## Negative-ion lipid profile of livers and liver tumours from male mice with hepatocyte-specific SART1 deletion, aged 6 to 18 months

SART1 helps assemble the spliceosome's U4/U6.U5 tri-snRNP. Mice lacking it in hepatocytes, through albumin-Cre, develop steatosis by 6 months and liver tumours by 18 months. Livers of knockout and Cre-carrying control littermates were sampled at 6, 12 and 18 months, together with tumours from the oldest knockouts, and their phospholipids and sphingolipids were measured in negative ion mode.

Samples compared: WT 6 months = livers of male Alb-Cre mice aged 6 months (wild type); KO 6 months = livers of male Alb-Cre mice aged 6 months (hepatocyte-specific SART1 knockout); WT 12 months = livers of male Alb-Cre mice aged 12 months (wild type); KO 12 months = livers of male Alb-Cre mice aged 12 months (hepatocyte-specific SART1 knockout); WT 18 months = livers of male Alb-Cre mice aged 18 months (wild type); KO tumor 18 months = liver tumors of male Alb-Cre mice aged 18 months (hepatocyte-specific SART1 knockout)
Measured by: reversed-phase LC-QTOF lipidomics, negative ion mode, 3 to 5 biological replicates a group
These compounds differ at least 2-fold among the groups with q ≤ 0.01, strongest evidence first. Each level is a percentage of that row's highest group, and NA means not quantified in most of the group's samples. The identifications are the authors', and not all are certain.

LPI 20:0 [WT 6 months = 96, KO 6 months = 85, WT 12 months = 85, KO 12 months = 77, WT 18 months = 100, KO tumor 18 months = 14]
Cer 18:2;O2/21:0 [WT 6 months = 78, KO 6 months = 82, WT 12 months = 74, KO 12 months = 100, WT 18 months = 92, KO tumor 18 months = 18]
PE 20:0_20:4 [WT 6 months = 86, KO 6 months = 100, WT 12 months = 93, KO 12 months = 94, WT 18 months = 76, KO tumor 18 months = 14]
PC 20:0_20:4 [WT 6 months = 88, KO 6 months = 85, WT 12 months = 94, KO 12 months = 83, WT 18 months = 100, KO tumor 18 months = 15]
Cer 18:1;O2/21:0 [WT 6 months = 100, KO 6 months = 74, WT 12 months = 62, KO 12 months = 73, WT 18 months = 94, KO tumor 18 months = 18]
PE 20:0_22:6 [WT 6 months = 100, KO 6 months = 67, WT 12 months = 82, KO 12 months = 55, WT 18 months = 70, KO tumor 18 months = 11]
Cer 18:0;O2/20:1 [WT 6 months = 70, KO 6 months = 92, WT 12 months = 75, KO 12 months = 100, WT 18 months = 76, KO tumor 18 months = 18]
HexCer 18:1;O2/21:0 [WT 6 months = 82, KO 6 months = 78, WT 12 months = 56, KO 12 months = 71, WT 18 months = 100, KO tumor 18 months = 18]
PI 18:0_18:1 [WT 6 months = 26, KO 6 months = 23, WT 12 months = 33, KO 12 months = 29, WT 18 months = 27, KO tumor 18 months = 100]
Cer 34:2;O2 [WT 6 months = 29, KO 6 months = 30, WT 12 months = 20, KO 12 months = 23, WT 18 months = 29, KO tumor 18 months = 100]
HexCer 18:1;O2/22:1 [WT 6 months = 54, KO 6 months = 51, WT 12 months = 61, KO 12 months = 100, WT 18 months = 54, KO tumor 18 months = 16]
Cer 18:0;O2/21:0 [WT 6 months = 100, KO 6 months = 89, WT 12 months = 88, KO 12 months = 75, WT 18 months = 86, KO tumor 18 months = 26]
HexCer 18:1;O2/22:0 [WT 6 months = 100, KO 6 months = 89, WT 12 months = 68, KO 12 months = 87, WT 18 months = 95, KO tumor 18 months = 26]
PC 20:0_22:6 [WT 6 months = 86, KO 6 months = 66, WT 12 months = 100, KO 12 months = 75, WT 18 months = 93, KO tumor 18 months = 15]
PS 18:1_18:1 [WT 6 months = 34, KO 6 months = 38, WT 12 months = 30, KO 12 months = 27, WT 18 months = 34, KO tumor 18 months = 100]
LPE 20:0 [WT 6 months = 100, KO 6 months = 67, WT 12 months = 68, KO 12 months = 50, WT 18 months = 87, KO tumor 18 months = 18]
LPE O-20:0 [WT 6 months = 100, KO 6 months = 86, WT 12 months = 83, KO 12 months = 89, WT 18 months = 90, KO tumor 18 months = 29]
PC 20:0_20:3 [WT 6 months = 89, KO 6 months = 82, WT 12 months = 86, KO 12 months = 100, WT 18 months = 89, KO tumor 18 months = 26]
Cer 18:0;O2/20:0 [WT 6 months = 100, KO 6 months = 78, WT 12 months = 79, KO 12 months = 83, WT 18 months = 76, KO tumor 18 months = 24]
PC 18:0_20:2 [WT 6 months = 94, KO 6 months = 84, WT 12 months = 100, KO 12 months = 99, WT 18 months = 92, KO tumor 18 months = 29]
Cer 18:1;O2/22:0 [WT 6 months = 93, KO 6 months = 91, WT 12 months = 88, KO 12 months = 98, WT 18 months = 100, KO tumor 18 months = 34]
Cer 18:1;O2/26:2 [WT 6 months = 44, KO 6 months = 45, WT 12 months = 32, KO 12 months = 42, WT 18 months = 37, KO tumor 18 months = 100]
CL 18:2_18:2_18:2_18:3 [WT 6 months = 100, KO 6 months = 61, WT 12 months = 65, KO 12 months = 53, WT 18 months = 63, KO tumor 18 months = 25]
ST 28:1;O;S [WT 6 months = 66, KO 6 months = 69, WT 12 months = 66, KO 12 months = 65, WT 18 months = 100, KO tumor 18 months = 26]
FA 22:1 [WT 6 months = 63, KO 6 months = 67, WT 12 months = 71, KO 12 months = 80, WT 18 months = 100, KO tumor 18 months = 33]
Cer 18:1;O2/19:0 [WT 6 months = 87, KO 6 months = 100, WT 12 months = 52, KO 12 months = 66, WT 18 months = 67, KO tumor 18 months = 26]
ST 29:1;O;S [WT 6 months = 62, KO 6 months = 55, WT 12 months = 70, KO 12 months = 64, WT 18 months = 100, KO tumor 18 months = 25]
Cer 40:0;O3 [WT 6 months = 91, KO 6 months = 80, WT 12 months = 83, KO 12 months = 100, WT 18 months = 94, KO tumor 18 months = 38]
ST 28:2;O;S [WT 6 months = 80, KO 6 months = 77, WT 12 months = 61, KO 12 months = 57, WT 18 months = 100, KO tumor 18 months = 30]
Cer 18:0;O3/20:0 [WT 6 months = 93, KO 6 months = 100, WT 12 months = 74, KO 12 months = 91, WT 18 months = 93, KO tumor 18 months = 32]
Cer 18:0;O2/22:1 [WT 6 months = 75, KO 6 months = 85, WT 12 months = 77, KO 12 months = 100, WT 18 months = 81, KO tumor 18 months = 42]
PC 20:1_22:6 [WT 6 months = 100, KO 6 months = 99, WT 12 months = 87, KO 12 months = 82, WT 18 months = 91, KO tumor 18 months = 32]
Cer 18:2;O2/22:1 [WT 6 months = 57, KO 6 months = 64, WT 12 months = 75, KO 12 months = 100, WT 18 months = 71, KO tumor 18 months = 36]
CerP 40:1;O2 [WT 6 months = 96, KO 6 months = 89, WT 12 months = 90, KO 12 months = 93, WT 18 months = 100, KO tumor 18 months = 40]
Cer 18:2;O2/26:1 [WT 6 months = 53, KO 6 months = 50, WT 12 months = 39, KO 12 months = 43, WT 18 months = 40, KO tumor 18 months = 100]
PC 16:0_22:6 [WT 6 months = 98, KO 6 months = 100, WT 12 months = 80, KO 12 months = 76, WT 18 months = 82, KO tumor 18 months = 49]
Cer 18:2;O2/24:1 [WT 6 months = 53, KO 6 months = 56, WT 12 months = 39, KO 12 months = 42, WT 18 months = 47, KO tumor 18 months = 100]

Most of the varying species are lowest in the tumours, notably those with an arachidic (20:0) chain, such as PE 20:0_20:4, PC 20:0_20:4, LPI 20:0 and LPE 20:0, along with ceramides and hexosylceramides with a 21:0 chain. A few species instead peak in the tumours, including PI 18:0_18:1, PS 18:1_18:1 and Cer 34:2;O2. Non-tumour knockout livers stay close to wild type at 6 and 12 months, so the differences belong to the tumour tissue.